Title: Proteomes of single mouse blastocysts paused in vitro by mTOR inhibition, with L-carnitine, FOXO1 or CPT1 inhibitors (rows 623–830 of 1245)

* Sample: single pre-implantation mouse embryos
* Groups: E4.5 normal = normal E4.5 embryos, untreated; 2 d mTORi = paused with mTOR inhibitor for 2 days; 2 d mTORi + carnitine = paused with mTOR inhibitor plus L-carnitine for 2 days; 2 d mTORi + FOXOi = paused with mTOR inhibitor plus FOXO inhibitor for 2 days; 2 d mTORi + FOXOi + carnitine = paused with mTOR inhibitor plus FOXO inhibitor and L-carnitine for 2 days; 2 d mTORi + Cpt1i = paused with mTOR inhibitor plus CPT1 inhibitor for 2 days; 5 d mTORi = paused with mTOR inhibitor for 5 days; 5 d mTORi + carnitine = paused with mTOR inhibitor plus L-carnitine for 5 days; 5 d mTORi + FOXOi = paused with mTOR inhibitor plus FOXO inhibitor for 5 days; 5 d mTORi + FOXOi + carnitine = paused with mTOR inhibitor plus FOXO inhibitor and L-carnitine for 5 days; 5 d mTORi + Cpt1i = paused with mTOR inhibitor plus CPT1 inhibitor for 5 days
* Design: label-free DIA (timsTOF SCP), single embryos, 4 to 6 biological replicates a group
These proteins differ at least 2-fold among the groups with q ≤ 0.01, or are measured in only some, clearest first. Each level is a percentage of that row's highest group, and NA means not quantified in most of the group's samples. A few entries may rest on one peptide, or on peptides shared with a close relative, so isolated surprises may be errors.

gene	name	E4.5 normal	2 d mTORi	2 d mTORi + carnitine	2 d mTORi + FOXOi	2 d mTORi + FOXOi + carnitine	2 d mTORi + Cpt1i	5 d mTORi	5 d mTORi + carnitine	5 d mTORi + FOXOi	5 d mTORi + FOXOi + carnitine	5 d mTORi + Cpt1i
Nhlrc2	NHL repeat-containing protein 2	46	65	66	77	75	52	70	56	100	91	71
Ndrg3	Protein NDRG3	63	62	63	75	100	91	46	44	63	40	55
Gcat	2-amino-3-ketobutyrate coenzyme A ligase, mitochondrial	53	54	74	61	91	36	57	73	100	75	45
Ca2	Carbonic anhydrase 2	31	51	31	25	30	38	75	100	41	NA	46
Slc12a9	Solute carrier family 12 member 9	77	72	54	62	60	83	54	100	44	26	44
Golga7	Golgin subfamily A member 7	69	53	42	45	47	67	100	61	65	65	86
Rmnd1	Required for meiotic nuclear division protein 1 homolog	NA	39	34	42	48	35	83	70	100	80	84
Cyp2s1	Cytochrome P450 2S1	83	100	89	74	66	93	64	82	39	43	59
Asph	Aspartyl/asparaginyl beta-hydroxylase	36	53	55	43	42	36	58	100	65	64	35
Pan3	PAN2-PAN3 deadenylation complex subunit Pan3	52	86	47	69	32	47	90	46	100	90	96
Rps21	Small ribosomal subunit protein eS21	100	96	91	98	98	85	64	48	61	60	58
Nudt9	ADP-ribose pyrophosphatase, mitochondrial	47	48	46	63	55	54	64	69	100	86	61
Prkcz	Protein kinase C zeta type	82	48	57	47	40	69	82	87	66	57	100
H1-4	Histone H1.4	30	78	100	60	84	75	30	48	35	34	43
Pdha1	Pyruvate dehydrogenase E1 component subunit alpha, somatic form, mitochondrial	80	85	74	100	95	77	48	56	69	74	69
Tspan8	Tetraspanin-8	64	100	55	76	58	93	81	61	46	51	89
Sorbs3	Vinexin	48	48	36	44	32	43	88	NA	82	87	100
Huwe1	E3 ubiquitin-protein ligase HUWE1	39	73	49	75	46	65	81	79	94	100	57
Prmt6	Protein arginine N-methyltransferase 6	81	59	64	59	100	78	44	61	68	63	42
Ap2s1	AP-2 complex subunit sigma	46	49	55	47	49	59	83	95	58	84	100
Snrpb	Small nuclear ribonucleoprotein-associated protein B	62	97	90	100	95	76	44	52	61	56	52
Pola2	DNA polymerase alpha subunit B	100	66	65	88	69	71	54	59	63	67	33
Mettl16	RNA N(6)-adenosine-methyltransferase METTL16	100	89	82	94	84	77	56	62	71	60	45
Brd1	Bromodomain-containing protein 1	43	47	71	47	61	63	49	100	NA	NA	62
Gpx1	Glutathione peroxidase 1	55	79	93	69	100	65	51	76	38	73	53
Bin1	Myc box-dependent-interacting protein 1	37	33	58	53	58	67	70	69	59	100	67
Naga	Alpha-N-acetylgalactosaminidase	35	59	73	66	76	96	58	74	72	76	100
Ckb	Creatine kinase B-type	100	75	69	83	79	77	39	48	100	66	57
Epb41l2	Band 4.1-like protein 2	50	60	55	66	68	65	79	49	80	93	100
Pck2	Phosphoenolpyruvate carboxykinase [GTP], mitochondrial	86	59	49	100	68	81	55	35	69	51	45
Mical1	[F-actin]-monooxygenase MICAL1	51	47	33	43	44	41	62	47	100	56	42
Cox5b	Cytochrome c oxidase subunit 5B, mitochondrial	81	100	75	86	86	90	83	48	45	57	86
Tmsb10	Thymosin beta-10	49	68	56	62	46	65	97	67	76	65	100
Pawr	PRKC apoptosis WT1 regulator protein	57	50	73	45	63	66	57	100	51	74	63
Ctsc	Dipeptidyl peptidase 1	84	73	100	68	67	100	53	81	37	53	72
Spint2	Kunitz-type protease inhibitor 2	53	64	46	40	NA	88	100	46	67	52	86
Hmgb2	High mobility group protein B2	71	92	100	73	84	83	53	60	44	59	70
Tpx2	Targeting protein for Xklp2	100	36	54	34	31	28	38	36	35	29	NA
Apoe	Apolipoprotein E	28	54	98	57	94	100	57	77	96	32	31
Pwp1	Periodic tryptophan protein 1 homolog	94	70	81	89	100	71	41	56	62	55	50
Usp9y	Ubiquitin carboxyl-terminal hydrolase 9Y	55	40	59	41	55	49	100	94	80	92	100
Srgn	Serglycin	35	57	40	43	38	60	100	57	76	21	30
Hint1	Adenosine 5'-monophosphoramidase HINT1	60	96	87	100	92	88	46	50	63	49	68
Eif2d	Eukaryotic translation initiation factor 2D	61	39	55	70	62	56	54	63	100	80	55
Grhpr	Glyoxylate reductase/hydroxypyruvate reductase	48	57	53	59	59	64	75	77	100	86	79
Capg	Macrophage-capping protein	45	70	49	52	48	68	100	57	97	82	94
Slc25a31	ADP/ATP translocase 4	59	78	75	81	100	64	41	90	51	82	53
Stmn2	Stathmin-2	95	93	NA	55	63	NA	52	100	83	59	41
Rpl30	Large ribosomal subunit protein eL30	49	82	100	67	49	62	47	40	41	40	50
Mettl26	Methyltransferase-like 26	56	62	46	58	55	67	89	41	100	53	68
Eef1akmt2	EEF1A lysine methyltransferase 2	57	33	50	38	43	58	78	100	85	82	91
Cyb5b	Cytochrome b5 type B	100	89	95	99	93	92	64	47	64	64	71
Ap1g1	AP-1 complex subunit gamma-1	51	58	60	49	43	49	97	100	79	80	73
Rdh1	Retinol dehydrogenase 1 (All trans)	NA	NA	34	17	20	NA	48	NA	69	NA	100
Jarid2	Protein Jumonji	100	92	90	59	56	84	80	83	40	59	88
Spryd7	SPRY domain-containing protein 7	79	71	50	55	41	59	100	72	55	59	86
Mga	MAX gene-associated protein	100	81	97	77	66	65	57	52	50	43	35
Abcf2	ATP-binding cassette sub-family F member 2	100	69	75	85	64	64	56	60	76	65	49
H1-1	Histone H1.1	43	88	100	70	75	73	40	66	45	47	51
Nhlrc3	NHL repeat-containing protein 3	30	41	60	44	54	48	67	100	74	89	67
Golga2	Golgin subfamily A member 2	81	62	63	68	56	45	100	76	95	75	89
Dck	Deoxycytidine kinase	73	100	99	70	71	51	73	65	31	57	36
Dohh	Deoxyhypusine hydroxylase	100	84	67	82	63	82	70	65	66	71	43
Add1	Alpha-adducin	49	54	89	65	82	55	66	100	69	100	51
Tcn2	Transcobalamin-2	72	79	87	100	83	72	48	39	48	48	54
Ap1m1	AP-1 complex subunit mu-1	54	52	53	46	66	63	94	89	78	100	97
Txnip	Thioredoxin-interacting protein	NA	24	38	36	54	27	NA	NA	100	99	49
U2af2	Splicing factor U2AF 65 kDa subunit	85	100	87	94	99	97	56	61	45	36	65
Lsm4	U6 snRNA-associated Sm-like protein LSm4	65	100	81	82	100	85	NA	NA	26	43	39
Srp14	Signal recognition particle 14 kDa protein	75	71	75	93	100	80	38	54	60	52	58
Trmt5	tRNA (guanine(37)-N(1))-methyltransferase	100	54	69	85	85	78	46	61	76	76	51
Ttc4	Tetratricopeptide repeat protein 4	58	80	82	100	99	77	41	72	92	96	64
H2ac4/H2ac6/H2ac7/…	Histone H2A type 1-B	35	80	100	91	92	90	69	68	58	62	67
Ccdc124	Coiled-coil domain-containing protein 124	100	73	71	97	86	89	65	48	80	73	69
Klf5	Krueppel-like factor 5	75	100	81	70	75	90	80	60	44	53	80
Khdc3	KH domain-containing protein 3	100	65	90	71	78	58	79	93	53	20	37
Vnn1	Pantetheinase	100	65	66	72	87	79	58	47	38	42	39
Arfgap3	ADP-ribosylation factor GTPase-activating protein 3	31	55	NA	46	85	68	80	98	78	100	64
Dhfr	Dihydrofolate reductase	74	65	79	82	100	78	49	61	59	65	50
Znf687	Zinc finger protein 687	42	24	57	39	43	31	100	59	56	59	52
Hnrnpc	Heterogeneous nuclear ribonucleoproteins C1/C2	53	87	100	78	82	85	40	44	50	46	55
Aip	AH receptor-interacting protein	63	62	47	54	50	61	83	72	100	87	80
Slc28a3	Solute carrier family 28 member 3	60	97	48	44	63	70	69	100	31	40	87
Edf1	Endothelial differentiation-related factor 1	100	75	73	81	48	68	77	65	79	58	76
Gns	N-acetylglucosamine-6-sulfatase	57	45	77	58	50	67	66	100	59	69	85
Hmgb1	High mobility group protein B1	68	98	95	100	96	89	50	52	56	58	57
Rab31	Ras-related protein Rab-31	54	57	45	61	68	42	86	60	100	85	77
Mrps21	Small ribosomal subunit protein bS21m	52	62	73	100	91	71	45	46	46	62	43
Casp7	Caspase-7	51	70	75	41	43	70	73	72	57	57	100
Akr7a2	Aflatoxin B1 aldehyde reductase member 2	45	76	75	100	92	72	53	66	89	84	77
Dguok	Deoxyguanosine kinase, mitochondrial	53	57	50	55	40	50	100	72	75	91	93
Qtrt1	Queuine tRNA-ribosyltransferase catalytic subunit 1	48	50	46	56	52	49	81	49	100	82	64
Tagln2	Transgelin-2	81	100	87	74	73	84	68	61	46	48	68
Gpa33	Cell surface A33 antigen	36	18	39	54	22	20	28	54	100	72	46
Rpl7l1	Large ribosomal subunit protein uL30-like 1	29	44	49	47	45	43	61	90	62	68	100
Rpa3	Replication protein A 14 kDa subunit	92	78	100	73	98	69	41	58	46	46	46
Tbc1d32	Protein broad-minded	42	57	59	52	57	54	88	88	65	92	100
Tubb2b	Tubulin beta-2B chain	100	73	61	63	47	57	53	42	74	48	38
Snx6	Sorting nexin-6	57	63	70	49	51	56	86	100	57	51	58
Satb2	DNA-binding protein SATB2	100	75	57	61	50	69	61	71	49	46	88
Gins2	DNA replication complex GINS protein PSF2	75	60	58	55	100	38	NA	NA	NA	34	NA
Tfrc	Transferrin receptor protein 1	100	23	36	33	56	31	NA	NA	97	NA	NA
Tmem167a	Protein kish-A	48	93	98	100	77	85	NA	40	44	50	35
Ppp1r9b	Neurabin-2	47	62	57	49	45	83	88	74	62	82	100
Cpt1a	Carnitine O-palmitoyltransferase 1, liver isoform	39	52	98	70	100	82	32	45	47	51	78
Gfm1	Elongation factor G, mitochondrial	100	69	66	92	70	62	59	49	76	65	56
Ctps1	CTP synthase 1	89	76	83	100	83	86	49	53	75	64	54
Tomm22	Mitochondrial import receptor subunit TOM22 homolog	85	68	91	100	94	72	45	57	63	58	56
H3-5/H3c1/H3c2/…	Histone H3.3C	29	71	100	46	66	59	42	76	54	52	50
Coq8a	Atypical kinase COQ8A, mitochondrial	28	44	50	25	25	46	57	100	NA	NA	64
Ptges	Prostaglandin E synthase	37	47	74	36	52	65	100	87	64	100	63
Frmpd4	FERM and PDZ domain-containing protein 4	NA	21	12	NA	NA	NA	NA	NA	78	41	100
Idh1	Isocitrate dehydrogenase [NADP] cytoplasmic	49	82	72	78	70	94	77	100	75	87	82
Gm2a	Ganglioside GM2 activator	75	74	68	66	66	89	72	69	47	55	100
Pithd1	PITH domain-containing protein 1	55	45	69	63	88	55	56	68	77	100	75
Fkbp5	Peptidyl-prolyl cis-trans isomerase FKBP5	58	58	100	61	93	59	41	90	66	80	55
Snu13	NHP2-like protein 1	77	92	74	99	84	100	44	49	62	54	50
Tnpo3	Transportin-3	47	72	69	47	50	47	100	84	80	82	66
Ptpra	Receptor-type tyrosine-protein phosphatase alpha	74	80	56	44	51	73	86	71	56	70	100
Pitrm1	Presequence protease, mitochondrial	64	62	77	82	100	69	47	69	70	75	52
Whr1	Winged helix repair factor 1	36	28	26	43	29	22	51	49	80	100	64
2310061I04Rik	RIKEN cDNA 2310061I04 gene	100	62	74	72	86	68	23	51	45	45	66
Rad21	Double-strand-break repair protein rad21 homolog	87	88	94	79	100	86	50	62	54	55	47
Gatad2b	Transcriptional repressor p66-beta	100	93	83	69	56	74	89	81	83	50	70
Gins3	DNA replication complex GINS protein PSF3	100	68	80	80	95	74	63	58	62	76	45
Bysl	Bystin	100	76	68	78	71	81	58	47	62	56	49
Ryr3	Ryanodine receptor 3	59	60	53	45	45	62	77	86	94	100	93
Hdac3	Histone deacetylase 3	55	95	100	80	89	79	34	NA	48	40	NA
Tst	Thiosulfate sulfurtransferase	58	60	69	73	76	55	100	90	86	66	39
Pmvk	Phosphomevalonate kinase	64	39	100	54	84	59	38	65	31	44	50
Hspg2	Basement membrane-specific heparan sulfate proteoglycan core protein	47	53	51	50	50	51	96	67	100	77	91
Lonp2	Lon protease homolog 2, peroxisomal	45	38	39	43	43	90	56	NA	27	NA	100
Carm1	Histone-arginine methyltransferase CARM1	56	67	73	56	41	62	100	91	83	94	80
Synj1	Synaptojanin-1	61	54	59	43	47	61	64	100	48	50	46
H1-3	Histone H1.3	45	89	85	60	67	93	78	82	37	54	100
Gls	Glutaminase kidney isoform, mitochondrial	100	72	48	66	48	63	33	44	39	51	45
Irgq	Immunity-related GTPase family Q protein	42	59	57	68	69	53	43	47	88	100	42
Abhd17c	Alpha/beta hydrolase domain-containing protein 17C	100	85	62	40	40	87	53	74	NA	NA	71
Rplp0	Large ribosomal subunit protein uL10	71	92	83	95	82	100	45	52	67	55	67
Myo1e	Unconventional myosin-Ie	72	71	56	41	43	63	100	79	51	75	85
Tbk1	Serine/threonine-protein kinase TBK1	58	74	68	59	21	57	100	71	NA	72	79
Stx18	Syntaxin-18	100	61	76	77	85	78	24	51	66	69	60
Galt	Galactose-1-phosphate uridylyltransferase	46	57	58	59	64	60	75	100	84	79	85
Pkn1	Serine/threonine-protein kinase N1	46	51	64	40	40	54	53	100	48	48	58
Plekhf2	Pleckstrin homology domain-containing family F member 2	81	93	72	86	92	100	39	61	51	46	59
Stat1	Signal transducer and activator of transcription 1	30	36	28	22	29	21	19	36	100	37	NA
Usp12	Ubiquitin carboxyl-terminal hydrolase 12	99	94	98	75	89	100	49	38	51	59	51
Nap1l1	Nucleosome assembly protein 1-like 1	94	65	61	78	68	79	73	58	100	70	49
Gclm	Glutamate--cysteine ligase regulatory subunit	63	49	60	51	62	60	51	100	45	75	49
Rcn1	Reticulocalbin-1	48	74	72	33	45	40	87	100	46	36	36
Chka	Choline kinase alpha	100	76	36	64	27	70	81	54	67	81	85
Adhfe1	Hydroxyacid-oxoacid transhydrogenase, mitochondrial	NA	NA	47	NA	60	NA	NA	100	NA	93	NA
Rbm19	Probable RNA-binding protein 19	48	51	51	55	39	51	85	80	90	70	100
Itsn2	Intersectin-2	58	56	47	52	46	63	100	73	62	63	84
Anp32a	Acidic leucine-rich nuclear phosphoprotein 32 family member A	72	100	88	80	87	74	38	49	51	48	40
Anks1a	Ankyrin repeat and SAM domain-containing protein 1A	67	56	51	57	47	52	100	67	68	87	96
Pgrmc1	Membrane-associated progesterone receptor component 1	57	51	66	48	56	65	74	100	51	56	67
Ripor2	Rho family-interacting cell polarization regulator 2	NA	NA	40	32	NA	NA	NA	NA	NA	53	100
Pycr3	Pyrroline-5-carboxylate reductase 3	76	61	59	89	72	100	33	56	65	55	61
Arhgap9	ArhGAP9	42	57	55	54	53	65	75	62	55	63	100
H2ax	Histone H2AX	43	80	100	79	91	77	54	60	39	42	65
Gclc	Glutamate--cysteine ligase catalytic subunit	57	47	47	44	38	67	71	63	70	100	61
Bahcc1	BAH and coiled-coil domain-containing protein 1	65	51	42	45	35	52	85	89	69	70	100
Hmox1	Heme oxygenase 1	100	70	54	54	37	76	63	51	63	46	66
Tax1bp1	Tax1-binding protein 1 homolog	60	47	67	38	50	50	79	93	54	66	100
Ppp1r2	Protein phosphatase inhibitor 2	53	42	36	64	69	47	91	50	99	100	42
Pak1	Serine/threonine-protein kinase PAK 1	55	45	35	66	37	37	NA	52	98	100	NA
Rbck1	RanBP-type and C3HC4-type zinc finger-containing protein 1	54	61	44	50	34	73	84	50	79	100	82
Amdhd2	N-acetylglucosamine-6-phosphate deacetylase	53	54	58	48	53	64	80	71	65	64	100
Wbp2	WW domain-binding protein 2	48	84	77	79	73	79	98	100	92	93	85
Acat1	Acetyl-CoA acetyltransferase, mitochondrial	80	68	78	86	100	77	49	63	60	78	62
Atxn10	Ataxin-10	77	53	60	58	91	53	60	78	100	77	43
Diaph3	Protein diaphanous homolog 3	100	43	62	44	65	32	32	76	55	NA	NA
Spag9	C-Jun-amino-terminal kinase-interacting protein 4	59	59	52	55	44	60	73	73	100	91	85
Farp1	FERM, ARHGEF and pleckstrin domain-containing protein 1	63	69	47	40	48	69	84	82	79	78	100
Psme1	Proteasome activator complex subunit 1	41	56	43	44	51	47	100	61	81	54	83
Akr1b7	Aldo-keto reductase family 1 member B7	55	90	83	81	63	100	51	60	39	63	88
Slc3a2	Amino acid transporter heavy chain SLC3A2	94	83	59	69	50	100	76	83	74	45	64
Rpe	Ribulose-phosphate 3-epimerase	72	53	83	100	93	79	NA	30	55	60	NA
Stmn1	Stathmin	76	83	100	55	59	72	67	81	70	72	46
Rassf7	Ras association domain-containing protein 7	46	NA	66	30	21	73	100	44	NA	NA	57
Ndufs5	NADH dehydrogenase [ubiquinone] iron-sulfur protein 5	53	44	46	44	54	57	94	65	49	62	100
Iws1	Protein IWS1 homolog	100	86	76	91	78	78	63	42	68	61	59
Acad11	Acyl-CoA dehydrogenase family member 11	35	38	71	40	61	66	37	100	56	68	96
Pepd	Xaa-Pro dipeptidase	72	84	86	100	77	74	65	85	66	84	46
Sh2d4a	SH2 domain-containing protein 4A	NA	50	50	53	52	48	94	69	61	75	100
Acsl4	Long-chain-fatty-acid--CoA ligase 4	NA	27	49	40	78	38	NA	100	77	95	62
Cox17	Cytochrome c oxidase copper chaperone	100	78	77	74	85	73	71	60	50	51	83
Niban2	Protein Niban 2	45	75	68	58	50	78	84	88	100	53	59
Seh1l	Nucleoporin SEH1	47	46	59	47	48	51	100	98	73	85	82
Gata6	Transcription factor GATA-6	57	40	76	71	38	52	75	100	52	53	NA
Appl2	DCC-interacting protein 13-beta	39	49	46	44	42	59	63	55	66	56	100
Mtco2	Cytochrome c oxidase subunit 2	77	65	60	65	66	79	67	37	52	57	100
Prpsap2	Phosphoribosyl pyrophosphate synthase-associated protein 2	67	80	88	100	97	78	50	71	63	78	67
Hnrnpdl	Heterogeneous nuclear ribonucleoprotein D-like	100	88	97	77	81	84	47	61	47	46	47
Spout1	28S rRNA (uridine-N(3))-methyltransferase	89	43	60	100	87	56	59	54	63	58	44
Pgk1	Phosphoglycerate kinase 1	65	72	60	100	86	80	51	73	88	70	49
Snx7	Sorting nexin 7	58	61	53	51	36	51	88	100	48	45	59
Hspa1b/Hspa1a	Heat shock 70 kDa protein 1B	55	40	56	41	51	49	60	81	85	100	60
Flnc	Filamin-C	100	NA	41	27	25	NA	30	62	43	NA	57
Coa3	Cytochrome c oxidase assembly factor 3 homolog, mitochondrial	66	80	63	68	79	73	100	70	74	42	89
Srpra	Signal recognition particle receptor subunit alpha	77	82	100	74	73	74	54	61	44	43	57
Tax1bp3	Tax1-binding protein 3	57	69	62	56	40	63	100	93	71	55	64
Htra1	Serine protease HTRA1	24	26	43	35	45	58	100	65	57	71	50
Cdk4	Cyclin-dependent kinase 4	46	68	82	83	100	64	56	56	79	78	59
Nbr1	Next to BRCA1 gene 1 protein	38	39	33	25	30	38	84	54	36	46	100
Tom1l1	TOM1-like protein 1	48	50	62	63	65	57	97	78	92	100	50
Znf512	Zinc finger protein 512	47	58	83	42	77	77	82	100	61	89	88